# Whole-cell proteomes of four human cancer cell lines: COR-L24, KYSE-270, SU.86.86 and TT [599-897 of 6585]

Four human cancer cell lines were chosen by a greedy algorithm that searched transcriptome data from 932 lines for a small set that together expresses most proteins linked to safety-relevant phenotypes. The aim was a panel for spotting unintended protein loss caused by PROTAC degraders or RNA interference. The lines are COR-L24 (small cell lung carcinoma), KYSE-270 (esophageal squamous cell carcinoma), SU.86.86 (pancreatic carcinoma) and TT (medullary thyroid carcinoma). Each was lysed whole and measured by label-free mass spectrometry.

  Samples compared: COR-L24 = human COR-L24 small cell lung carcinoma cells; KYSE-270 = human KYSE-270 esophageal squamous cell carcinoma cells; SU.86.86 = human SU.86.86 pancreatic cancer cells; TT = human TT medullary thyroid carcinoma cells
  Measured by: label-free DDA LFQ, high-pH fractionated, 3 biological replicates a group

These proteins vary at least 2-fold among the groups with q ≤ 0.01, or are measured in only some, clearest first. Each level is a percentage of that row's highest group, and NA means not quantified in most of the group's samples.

| symbol | protein | COR-L24 | KYSE-270 | SU.86.86 | TT |
| --- | --- | --- | --- | --- | --- |
| SFXN1 | Sideroflexin-1 | 7 | 87 | 88 | 100 |
| FXYD6 | FXYD domain-containing ion transport regulator 6 | 100 | 2 | NA | 7 |
| ANXA3 | Annexin A3 | NA | 6 | 100 | NA |
| DOCK10 | Dedicator of cytokinesis protein 10 | 100 | 3 | 63 | 2 |
| HLA-A | HLA class I histocompatibility antigen, A alpha chain | 6 | 100 | 90 | 42 |
| RBBP9 | Serine hydrolase RBBP9 | 100 | 4 | NA | 44 |
| LAD1 | Ladinin-1 | 8 | 66 | 100 | 17 |
| CCDC88C | Protein Daple | 100 | 9 | 68 | 2 |
| TMCO3 | Transmembrane and coiled-coil domain-containing protein 3 | <1 | NA | 100 | 2 |
| DACH1 | Dachshund homolog 1 | 100 | NA | <1 | 12 |
| ZBTB33 | Transcriptional regulator Kaiso | 9 | 100 | 2 | 2 |
| ZCCHC3 | Zinc finger CCHC domain-containing protein 3 | 36 | 79 | 2 | 100 |
| ARFGEF3 | Brefeldin A-inhibited guanine nucleotide-exchange protein 3 | 33 | 8 | 13 | 100 |
| RGS12 | Regulator of G-protein signaling 12 | 11 | NA | 2 | 100 |
| CAP2 | Adenylyl cyclase-associated protein 2 | 100 | 19 | 4 | NA |
| DPP6 | A-type potassium channel modulatory protein DPP6 | 1 | NA | NA | 100 |
| PSMB8 | Proteasome subunit beta type-8 | 8 | 75 | 100 | 34 |
| NDUFAF5 | Arginine-hydroxylase NDUFAF5, mitochondrial | 4 | 49 | 38 | 100 |
| BNIP3L | BCL2/adenovirus E1B 19 kDa protein-interacting protein 3-like | 100 | 23 | NA | 5 |
| NCOA4 | Nuclear receptor coactivator 4 | 100 | 1 | 2 | NA |
| COA6 | Cytochrome c oxidase assembly factor 6 homolog | 7 | 92 | 78 | 100 |
| IMPA1 | Inositol monophosphatase 1 | 65 | 17 | 7 | 100 |
| MTHFD2 | Bifunctional methylenetetrahydrofolate dehydrogenase/cyclohydrolase, mitochondrial | 61 | 51 | 100 | 5 |
| ROR1 | Inactive tyrosine-protein kinase transmembrane receptor ROR1 | 100 | 14 | 52 | 4 |
| NAXE | NAD(P)H-hydrate epimerase | 47 | 9 | 5 | 100 |
| TXNRD1 | Thioredoxin reductase 1, cytoplasmic | 24 | 7 | 100 | 20 |
| NDN | Necdin | NA | 45 | 3 | 100 |
| AK1 | Adenylate kinase isoenzyme 1 | 83 | 24 | 7 | 100 |
| GBP1 | Guanylate-binding protein 1 | NA | 2 | 100 | NA |
| LRRC8D | Volume-regulated anion channel subunit LRRC8D | 86 | 100 | 14 | <1 |
| PTPRG | Receptor-type tyrosine-protein phosphatase gamma | 31 | 100 | NA | 5 |
| MTSS2 | Protein MTSS 2 | 5 | NA | 1 | 100 |
| EIF4A2 | Eukaryotic initiation factor 4A-II | 100 | 40 | 8 | 46 |
| GINS3 | DNA replication complex GINS protein PSF3 | 33 | 100 | 37 | 4 |
| PSAT1 | Phosphoserine aminotransferase | 100 | 21 | 15 | 11 |
| YARS1 | Tyrosine--tRNA ligase, cytoplasmic | 100 | 10 | 12 | 20 |
| NR3C1 | Glucocorticoid receptor | 89 | 5 | 6 | 100 |
| FYCO1 | FYVE and coiled-coil domain-containing protein 1 | 16 | 41 | 100 | 4 |
| IFT74 | Intraflagellar transport protein 74 homolog | 100 | 23 | 5 | 13 |
| TMEM59L | Transmembrane protein 59-like | 100 | 2 | NA | 1 |
| LAMC2 | Laminin subunit gamma-2 | NA | 21 | 100 | 7 |
| CTHRC1 | Collagen triple helix repeat-containing protein 1 | 100 | 77 | 88 | 2 |
| NCEH1 | Neutral cholesterol ester hydrolase 1 | 6 | 32 | 100 | 15 |
| WDR37 | WD repeat-containing protein 37 | 53 | 1 | 4 | 100 |
| TCEAL3 | Transcription elongation factor A protein-like 3 | 100 | 16 | 3 | 80 |
| PPCS | Phosphopantothenate--cysteine ligase | 100 | 11 | 10 | 55 |
| CERT1 | Ceramide transfer protein | 5 | 3 | 22 | 100 |
| BMPR1A | Bone morphogenetic protein receptor type-1A | 100 | 2 | NA | 2 |
| SAP30L | Histone deacetylase complex subunit SAP30L | 55 | 5 | 13 | 100 |
| CTSB | Cathepsin B | 9 | 100 | 98 | 44 |
| UNC13D | Protein unc-13 homolog D | NA | 3 | 100 | NA |
| GPAT3 | Glycerol-3-phosphate acyltransferase 3 | NA | 4 | 100 | NA |
| CCDC186 | Coiled-coil domain-containing protein 186 | 100 | 42 | 4 | 76 |
| TMEM65 | Transmembrane protein 65 | 6 | 12 | 25 | 100 |
| CHMP7 | Charged multivesicular body protein 7 | 100 | 13 | 5 | 30 |
| CMIP | C-Maf-inducing protein | 100 | 7 | 12 | 28 |
| NFKB2 | Nuclear factor NF-kappa-B p100 subunit | 71 | 100 | 81 | 5 |
| ITPKC | Inositol-trisphosphate 3-kinase C | <1 | NA | 100 | 2 |
| QSOX1 | Sulfhydryl oxidase 1 | 6 | 15 | 100 | 72 |
| RRBP1 | Ribosome-binding protein 1 | 11 | 100 | 71 | 96 |
| POLG | DNA polymerase subunit gamma-1 | 20 | 3 | 100 | 57 |
| FARP1 | FERM, ARHGEF and pleckstrin domain-containing protein 1 | 6 | 46 | 51 | 100 |
| GNPAT | Dihydroxyacetone phosphate acyltransferase | 29 | 8 | 20 | 100 |
| IREB2 | Iron-responsive element-binding protein 2 | 100 | 2 | 28 | 28 |
| LRP1 | Prolow-density lipoprotein receptor-related protein 1 | 55 | 100 | 2 | 33 |
| RHBDF2 | Inactive rhomboid protein 2 | NA | 100 | 49 | 6 |
| KLHL11 | Kelch-like protein 11 | 64 | 100 | 1 | 41 |
| SEMA6B | Semaphorin-6B | 100 | 1 | NA | NA |
| BAZ2B | Bromodomain adjacent to zinc finger domain protein 2B | 5 | 1 | 10 | 100 |
| ABCA3 | Phospholipid-transporting ATPase ABCA3 | 28 | 5 | 16 | 100 |
| FAM234B | Protein FAM234B | 95 | 50 | 4 | 100 |
| CPD | Carboxypeptidase D | 30 | 13 | 26 | 100 |
| TPD52 | Tumor protein D52 | 56 | 8 | 12 | 100 |
| S100A14 | Protein S100-A14 | <1 | 100 | 2 | NA |
| DLL1 | Delta-like protein 1 | 100 | NA | NA | 1 |
| VGF | Neurosecretory protein VGF | 5 | NA | NA | 100 |
| SQSTM1 | Sequestosome-1 | 7 | 12 | 100 | 6 |
| MRRF | Ribosome-recycling factor, mitochondrial | 6 | 100 | 48 | 19 |
| CPPED1 | Serine/threonine-protein phosphatase CPPED1 | 16 | 4 | 7 | 100 |
| TSN | Translin | 100 | 11 | 9 | 27 |
| GOT1 | Aspartate aminotransferase, cytoplasmic | 100 | 10 | 21 | 79 |
| LYAR | Cell growth-regulating nucleolar protein | 7 | 62 | 100 | 16 |
| PCDHB2 | Protocadherin beta-2 | 100 | 4 | NA | 46 |
| IGSF9 | Protein turtle homolog A | 100 | 2 | 3 | NA |
| PRTFDC1 | Phosphoribosyltransferase domain-containing protein 1 | 100 | NA | 4 | 38 |
| DAPK3 | Death-associated protein kinase 3 | NA | 64 | 100 | 2 |
| TLN2 | Talin-2 | 100 | 56 | NA | 5 |
| CLIC4 | Chloride intracellular channel protein 4 | 100 | 18 | 18 | 7 |
| MISP | Mitotic interactor and substrate of PLK1 | 6 | 84 | 100 | 14 |
| MAPT | Microtubule-associated protein tau | 100 | 8 | NA | 68 |
| PHLDA2 | Pleckstrin homology-like domain family A member 2 | NA | 100 | 69 | 4 |
| PCDHGC3 | Protocadherin gamma-C3 | 95 | 3 | 11 | 100 |
| PDCD4 | Programmed cell death protein 4 | 100 | 63 | 10 | 38 |
| HMOX2 | Heme oxygenase 2 | 7 | 37 | 100 | 29 |
| TGOLN2 | Trans-Golgi network integral membrane protein 2 | 100 | 6 | 11 | 58 |
| CELSR2 | Cadherin EGF LAG seven-pass G-type receptor 2 | 100 | 3 | NA | NA |
| ANO1 | Anoctamin-1 | 4 | 31 | 100 | 36 |
| CYB5R4 | Cytochrome b5 reductase 4 | 100 | NA | <1 | 21 |
| PPP1R18 | Phostensin | 7 | 100 | 70 | 4 |
| ENSA | Alpha-endosulfine | 100 | 20 | 11 | 71 |
| DBT | Lipoamide acyltransferase component of branched-chain alpha-keto acid dehydrogenase complex, mitochondrial | 23 | 100 | 30 | 10 |
| CAP1 | Adenylyl cyclase-associated protein 1 | 100 | 11 | 17 | 31 |
| TBCA | Tubulin-specific chaperone A | 26 | 7 | 14 | 100 |
| MTBP | Mdm2-binding protein | NA | 100 | 67 | 2 |
| PTMA | Prothymosin alpha | 100 | 7 | 15 | 11 |
| XIAP | E3 ubiquitin-protein ligase XIAP | 100 | 95 | 6 | 74 |
| RNASEL | 2-5A-dependent ribonuclease | NA | 3 | 3 | 100 |
| FABP6 | Gastrotropin | NA | 2 | NA | 100 |
| CASTOR2 | Cytosolic arginine sensor for mTORC1 subunit 2 | 100 | 3 | NA | 51 |
| WBP2 | WW domain-binding protein 2 | 100 | 16 | 6 | 70 |
| VPS11 | Vacuolar protein sorting-associated protein 11 homolog | 83 | 8 | 36 | 100 |
| PRPS1 | Ribose-phosphate pyrophosphokinase 1 | 100 | 36 | 9 | 58 |
| PI4KB | Phosphatidylinositol 4-kinase beta | 72 | 11 | 5 | 100 |
| AGMAT | Guanidino acid hydrolase, mitochondrial | NA | 100 | 88 | 4 |
| PCBD1 | Pterin-4-alpha-carbinolamine dehydratase | 88 | 13 | 7 | 100 |
| PKP3 | Plakophilin-3 | 9 | 97 | 100 | 15 |
| TSPYL5 | Testis-specific Y-encoded-like protein 5 | 18 | 6 | NA | 100 |
| JUP | Junction plakoglobin | 10 | 100 | 59 | 22 |
| TOPBP1 | DNA topoisomerase 2-binding protein 1 | 100 | 40 | 43 | 6 |
| PALMD | Palmdelphin | NA | 100 | NA | 1 |
| OCRL | Inositol polyphosphate 5-phosphatase OCRL | 100 | 19 | 6 | 49 |
| CARMIL1 | F-actin-uncapping protein LRRC16A | 100 | 64 | 6 | 82 |
| MASTL | Serine/threonine-protein kinase greatwall | 100 | 91 | 44 | 5 |
| DNAJB14 | DnaJ homolog subfamily B member 14 | 5 | 25 | 83 | 100 |
| RTL8C/RTL8B | Retrotransposon Gag-like protein 8C | 100 | 43 | 17 | 4 |
| DHRSX | Polyprenol dehydrogenase | 7 | 5 | 100 | 58 |
| PDSS2 | All trans-polyprenyl-diphosphate synthase PDSS2 | 6 | 66 | 100 | 86 |
| SLC1A4 | Neutral amino acid transporter A | 100 | 12 | 6 | 5 |
| SYNGR1 | Synaptogyrin-1 | 100 | 39 | 6 | 30 |
| PML | Protein PML | 13 | 72 | 100 | 28 |
| TMEM63C | Osmosensitive cation channel TMEM63C | 100 | 2 | NA | 21 |
| TMBIM1 | Protein lifeguard 3 | 5 | 35 | 100 | 15 |
| MPZL2 | Myelin protein zero-like protein 2 | NA | 3 | 100 | NA |
| FUNDC2 | FUN14 domain-containing protein 2 | 25 | 13 | 6 | 100 |
| RANBP10 | Ran-binding protein 10 | 7 | 95 | 70 | 100 |
| TM7SF2 | Delta(14)-sterol reductase TM7SF2 | NA | 6 | 9 | 100 |
| CSGALNACT2 | Chondroitin sulfate N-acetylgalactosaminyltransferase 2 | 77 | 3 | NA | 100 |
| MYH14 | Myosin-14 | 54 | 12 | 56 | 100 |
| ROR2 | Tyrosine-protein kinase transmembrane receptor ROR2 | 13 | 100 | 3 | NA |
| SPINT2 | Kunitz-type protease inhibitor 2 | 100 | 9 | 59 | 15 |
| PWWP2A | PWWP domain-containing protein 2A | 18 | 25 | 4 | 100 |
| NFX1 | Transcriptional repressor NF-X1 | 100 | <1 | 2 | 3 |
| TMEM127 | Transmembrane protein 127 | 100 | 4 | NA | NA |
| RNF31 | E3 ubiquitin-protein ligase RNF31 | 100 | 7 | 16 | 46 |
| HECTD3 | E3 ubiquitin-protein ligase HECTD3 | 100 | 40 | 2 | 59 |
| RANBP1 | Ran-specific GTPase-activating protein | 100 | 8 | 12 | 26 |
| MPST | 3-mercaptopyruvate sulfurtransferase | 100 | 27 | 40 | 1 |
| DNAJC3 | DnaJ homolog subfamily C member 3 | 10 | 51 | 100 | 100 |
| TBC1D15 | TBC1 domain family member 15 | 100 | 16 | 7 | 42 |
| THAP4 | Peroxynitrite isomerase THAP4 | 9 | 2 | 9 | 100 |
| BICD2 | Protein bicaudal D homolog 2 | 16 | 100 | 82 | 3 |
| SUV39H1 | Histone-lysine N-methyltransferase SUV39H1 | 2 | 100 | 2 | 17 |
| HINT1 | Adenosine 5'-monophosphoramidase HINT1 | 100 | 11 | 15 | 51 |
| PCDH8 | Protocadherin-8 | 100 | NA | NA | 5 |
| LRBA | Lipopolysaccharide-responsive and beige-like anchor protein | 41 | 11 | 30 | 100 |
| HID1 | Protein HID1 | 56 | 4 | 14 | 100 |
| DPYSL5 | Dihydropyrimidinase-related protein 5 | 100 | 8 | 2 | NA |
| TAPT1 | Transmembrane anterior posterior transformation protein 1 homolog | 30 | 9 | 36 | 100 |
| ATAD3B | ATPase family AAA domain-containing protein 3B | 8 | 78 | 100 | 21 |
| GGPS1 | Geranylgeranyl pyrophosphate synthase | 41 | 4 | 6 | 100 |
| PFKM | ATP-dependent 6-phosphofructokinase, muscle type | 54 | 21 | 7 | 100 |
| COQ8B | Atypical kinase COQ8B, mitochondrial | 7 | 10 | 100 | 16 |
| ALDH1B1 | Aldehyde dehydrogenase X, mitochondrial | 16 | 100 | 32 | 9 |
| KIT | Mast/stem cell growth factor receptor Kit | 100 | NA | NA | 6 |
| IRS2 | Insulin receptor substrate 2 | 6 | 6 | 4 | 100 |
| TBRG4 | FAST kinase domain-containing protein 4 | 11 | 100 | 60 | 28 |
| TTC7A | Tetratricopeptide repeat protein 7A | 3 | 40 | 100 | NA |
| RNF130 | E3 ubiquitin-protein ligase RNF130 | 100 | 5 | 3 | NA |
| PIN4 | Peptidyl-prolyl cis-trans isomerase NIMA-interacting 4 | 100 | 56 | 5 | 47 |
| TRAPPC8 | Trafficking protein particle complex subunit 8 | 91 | 9 | 1 | 100 |
| PPFIBP1 | Liprin-beta-1 | 4 | 100 | 53 | 4 |
| FAM174A | Membrane protein FAM174A | 20 | NA | 1 | 100 |
| CNPY3 | Protein canopy homolog 3 | 31 | 10 | 39 | 100 |
| GNAO1 | Guanine nucleotide-binding protein G(o) subunit alpha | 35 | 8 | NA | 100 |
| RIPK1 | Receptor-interacting serine/threonine-protein kinase 1 | 100 | 20 | 3 | 73 |
| NAAA | N-acylethanolamine-hydrolyzing acid amidase | NA | NA | 5 | 100 |
| NDRG4 | Protein NDRG4 | 100 | NA | NA | 3 |
| PAXIP1 | PAX-interacting protein 1 | 100 | 6 | 35 | 55 |
| ATG16L1 | Autophagy-related protein 16-1 | 100 | 7 | 33 | 26 |
| RAPGEF2 | Rap guanine nucleotide exchange factor 2 | 64 | 4 | 6 | 100 |
| OGA | Protein O-GlcNAcase | 100 | 30 | 10 | 27 |
| CEMIP | Cell migration-inducing and hyaluronan-binding protein | <1 | NA | NA | 100 |
| DNAJC6 | Auxilin | 100 | 2 | 2 | 55 |
| FHIP2A | FHF complex subunit HOOK interacting protein 2A | 100 | 26 | 7 | 96 |
| DDX31 | ATP-dependent DNA helicase DDX31 | 7 | 100 | 62 | 5 |
| SDC1 | Syndecan-1 | 7 | 39 | 34 | 100 |
| SLC44A2 | Choline transporter-like protein 2 | 6 | 100 | 55 | NA |
| PRKRA | Interferon-inducible double-stranded RNA-dependent protein kinase activator A | 89 | 7 | 43 | 100 |
| CARMIL2 | Capping protein, Arp2/3 and myosin-I linker protein 2 | 100 | 11 | 9 | 26 |
| CENPU | Centromere protein U | 34 | 82 | 100 | 4 |
| PITRM1 | Presequence protease, mitochondrial | 12 | 100 | 51 | 46 |
| JAK1 | Tyrosine-protein kinase JAK1 | 100 | 92 | 93 | 5 |
| TRAPPC2L | Trafficking protein particle complex subunit 2-like protein | 34 | 4 | 6 | 100 |
| WNK3 | Serine/threonine-protein kinase WNK3 | 100 | 5 | 7 | 15 |
| ASMTL | Probable bifunctional dTTP/UTP pyrophosphatase/methyltransferase protein | 100 | 91 | 4 | 4 |
| LAMB2 | Laminin subunit beta-2 | 1 | 100 | 6 | <1 |
| WWC1 | Protein KIBRA | NA | NA | 3 | 100 |
| PDLIM4 | PDZ and LIM domain protein 4 | 5 | 80 | 100 | NA |
| GPHN | Gephyrin | 8 | 30 | 20 | 100 |
| GAB2 | GRB2-associated-binding protein 2 | 12 | 11 | 7 | 100 |
| RCC1 | Regulator of chromosome condensation | 9 | 100 | 61 | 17 |
| MGAT1 | Alpha-1,3-mannosyl-glycoprotein 2-beta-N-acetylglucosaminyltransferase | 9 | 100 | 83 | 10 |
| CEP76 | Centrosomal protein of 76 kDa | 100 | 16 | 2 | 16 |
| PLXNA1 | Plexin-A1 | 25 | 100 | 55 | 9 |
| CAPN2 | Calpain-2 catalytic subunit | 13 | 12 | 63 | 100 |
| C1orf50 | Uncharacterized protein C1orf50 | 100 | 4 | NA | 13 |
| NOP14 | Nucleolar protein 14 | 10 | 100 | 74 | 28 |
| ST3GAL4 | CMP-N-acetylneuraminate-beta-galactosamide-alpha-2,3-sialyltransferase 4 | 6 | 3 | 100 | 4 |
| BSCL2 | Seipin | 11 | 2 | NA | 100 |
| EGFL7 | Epidermal growth factor-like protein 7 | NA | 100 | 3 | NA |
| ARHGAP1 | Rho GTPase-activating protein 1 | 34 | 12 | 14 | 100 |
| NCOA1 | Nuclear receptor coactivator 1 | 100 | 3 | 9 | 50 |
| INPP1 | Inositol polyphosphate 1-phosphatase | 24 | 4 | 14 | 100 |
| RHOC | Rho-related GTP-binding protein RhoC | 7 | 24 | 100 | 21 |
| ERCC6L | DNA excision repair protein ERCC-6-like | 69 | 100 | 2 | 25 |
| FLNA | Filamin-A | 21 | 100 | 68 | 15 |
| CPVL | Probable serine carboxypeptidase CPVL | 10 | 96 | 100 | 81 |
| GLRX | Glutaredoxin-1 | 5 | 3 | 100 | 69 |
| MTMR3 | Phosphatidylinositol-3,5-bisphosphate 3-phosphatase MTMR3 | 100 | 3 | NA | 69 |
| ERMP1 | Endoplasmic reticulum metallopeptidase 1 | 12 | 32 | 75 | 100 |
| CYB5R2 | NADH-cytochrome b5 reductase 2 | 96 | 3 | 96 | 100 |
| PHF1 | PHD finger protein 1 | 65 | 5 | 100 | 75 |
| SEMA5A | Semaphorin-5A | 100 | NA | NA | 5 |
| ITM2C | Integral membrane protein 2C | 100 | 10 | 14 | 11 |
| PHKA1 | Phosphorylase b kinase regulatory subunit alpha, skeletal muscle isoform | 3 | 2 | 1 | 100 |
| FBXO28 | F-box only protein 28 | 5 | 100 | 57 | 50 |
| ODF2 | Outer dense fiber protein 2 | 36 | 100 | 1 | 2 |
| ATL1 | Atlastin-1 | 100 | 8 | 11 | 15 |
| INPPL1 | Phosphatidylinositol 3,4,5-trisphosphate 5-phosphatase 2 | 50 | 8 | 25 | 100 |
| SYT5 | Synaptotagmin-5 | 100 | NA | 5 | 56 |
| BST2 | Bone marrow stromal antigen 2 | 3 | 100 | 6 | NA |
| MAGEC2 | Melanoma-associated antigen C2 | NA | NA | 2 | 100 |
| HIKESHI | Protein Hikeshi | 48 | 9 | 5 | 100 |
| NRSN2 | Neurensin-2 | 100 | 4 | NA | NA |
| TSPO | Translocator protein | 19 | 35 | 100 | 7 |
| UBE2M | NEDD8-conjugating enzyme Ubc12 | 96 | 10 | 21 | 100 |
| STIM2 | Stromal interaction molecule 2 | 5 | 20 | 33 | 100 |
| LAPTM4A | Lysosomal-associated transmembrane protein 4A | 100 | NA | 3 | 6 |
| SERPINH1 | Serpin H1 | 12 | 100 | 79 | 37 |
| BARD1 | BRCA1-associated RING domain protein 1 | 84 | 83 | 100 | 3 |
| NAV1 | Neuron navigator 1 | 57 | 26 | 2 | 100 |
| KCTD14 | BTB/POZ domain-containing protein KCTD14 | 7 | 100 | 4 | 19 |
| PRCP | Lysosomal Pro-X carboxypeptidase | 22 | 100 | 4 | 82 |
| MADD | MAP kinase-activating death domain protein | 100 | NA | 5 | 63 |
| LRRFIP1 | Leucine-rich repeat flightless-interacting protein 1 | 20 | 9 | 71 | 100 |
| PTPRN2 | Receptor-type tyrosine-protein phosphatase N2 | 7 | NA | NA | 100 |
| PIEZO1 | Piezo-type mechanosensitive ion channel component 1 | NA | 5 | 100 | NA |
| TBCB | Tubulin-folding cofactor B | 92 | 14 | 68 | 100 |
| CACNB3 | Voltage-dependent L-type calcium channel subunit beta-3 | 100 | 3 | NA | 7 |
| ERICH5 | Glutamate-rich protein 5 | NA | 100 | 2 | 19 |
| DUSP23 | Dual specificity protein phosphatase 23 | 60 | 17 | 9 | 100 |
| GALNT13 | Polypeptide N-acetylgalactosaminyltransferase 13 | 100 | NA | 4 | 59 |
| KLK11 | Kallikrein-11 | NA | NA | 4 | 100 |
| LRRC7 | Leucine-rich repeat-containing protein 7 | 6 | 23 | 100 | 53 |
| ECH1 | Delta(3,5)-Delta(2,4)-dienoyl-CoA isomerase, mitochondrial | 9 | 22 | 100 | 79 |
| HELZ2 | 3'-5' exoribonuclease HELZ2 | <1 | 48 | 100 | 2 |
| TBC1D22A | TBC1 domain family member 22A | 100 | 4 | 5 | 18 |
| MICALL2 | MICAL-like protein 2 | 61 | 8 | 100 | 3 |
| CKMT1A | Creatine kinase U-type, mitochondrial | 43 | 9 | 26 | 100 |
| CBX2 | Chromobox protein homolog 2 | 100 | 81 | 2 | 2 |
| CHMP2A | Charged multivesicular body protein 2a | 45 | 5 | 14 | 100 |
| C15orf39 | Uncharacterized protein C15orf39 | NA | 92 | 100 | 4 |
| PLXNA2 | Plexin-A2 | 17 | 10 | 5 | 100 |
| ACBD6 | Acyl-CoA-binding domain-containing protein 6 | 100 | 5 | 6 | 63 |
| TNFAIP2 | Tumor necrosis factor alpha-induced protein 2 | 3 | 34 | 100 | 2 |
| ACAP2 | Arf-GAP with coiled-coil, ANK repeat and PH domain-containing protein 2 | 100 | 20 | 6 | 20 |
| KIFAP3 | Kinesin-associated protein 3 | 100 | 7 | 5 | 71 |
| STIM1 | Stromal interaction molecule 1 | 12 | 17 | 100 | 94 |
| BOP1 | Ribosome biogenesis protein BOP1 | 28 | 100 | 96 | 14 |
| NF2 | Merlin | 18 | 14 | 100 | 9 |
| TSTD1 | Thiosulfate:glutathione sulfurtransferase | 26 | 11 | 8 | 100 |
| KNOP1 | Lysine-rich nucleolar protein 1 | 7 | 100 | 57 | 20 |
| IDI1 | Isopentenyl-diphosphate Delta-isomerase 1 | 100 | 8 | 12 | 52 |
| CGN | Cingulin | 13 | 14 | 100 | 19 |
| QDPR | Dihydropteridine reductase | 58 | 8 | 18 | 100 |
| GALNT7 | N-acetylgalactosaminyltransferase 7 | NA | 34 | 100 | 10 |
| SCD5 | Stearoyl-CoA desaturase 5 | 76 | 100 | 4 | 23 |
| AKT2 | RAC-beta serine/threonine-protein kinase | 66 | 5 | 100 | 57 |
| TRAPPC13 | Trafficking protein particle complex subunit 13 | 100 | 11 | 6 | 62 |
| MCCC1 | Methylcrotonoyl-CoA carboxylase subunit alpha, mitochondrial | 12 | 65 | 100 | 35 |
| GLS | Glutaminase kidney isoform, mitochondrial | 11 | 21 | 100 | 31 |
| RETREG1 | Reticulophagy regulator 1 | 100 | 3 | NA | 40 |
| SNX19 | Sorting nexin-19 | 30 | 6 | 100 | 57 |
| TANC2 | Protein TANC2 | 100 | 12 | 8 | 34 |
| GSTM3 | Glutathione S-transferase Mu 3 | 100 | 29 | 10 | 31 |
| POLE | DNA polymerase epsilon catalytic subunit A | 87 | 100 | 45 | 7 |
| SMPDL3B | Acid sphingomyelinase-like phosphodiesterase 3b | 6 | 37 | 22 | 100 |
| HSPB8 | Heat shock protein beta-8 | NA | NA | 2 | 100 |
| OAT | Ornithine aminotransferase, mitochondrial | 13 | 100 | 52 | 12 |
| METTL26 | Methyltransferase-like 26 | 7 | 3 | 12 | 100 |
| TTC9 | Tetratricopeptide repeat protein 9A | 13 | NA | 7 | 100 |
| RSBN1 | Lysine-specific demethylase 9 | 100 | 85 | 35 | 4 |
| CLU | Clusterin | NA | 7 | 9 | 100 |
| TMCC2 | Transmembrane and coiled-coil domains protein 2 | 100 | 5 | NA | 6 |
| JAG2 | Protein jagged-2 | 100 | 4 | NA | 4 |
| ATIC | Bifunctional purine biosynthesis protein ATIC | 100 | 14 | 35 | 39 |
| CBL | E3 ubiquitin-protein ligase CBL | 100 | 8 | 8 | 16 |
| IGFBP2 | Insulin-like growth factor-binding protein 2 | 100 | 16 | 10 | 43 |
| UBA7 | Ubiquitin-like modifier-activating enzyme 7 | NA | NA | 3 | 100 |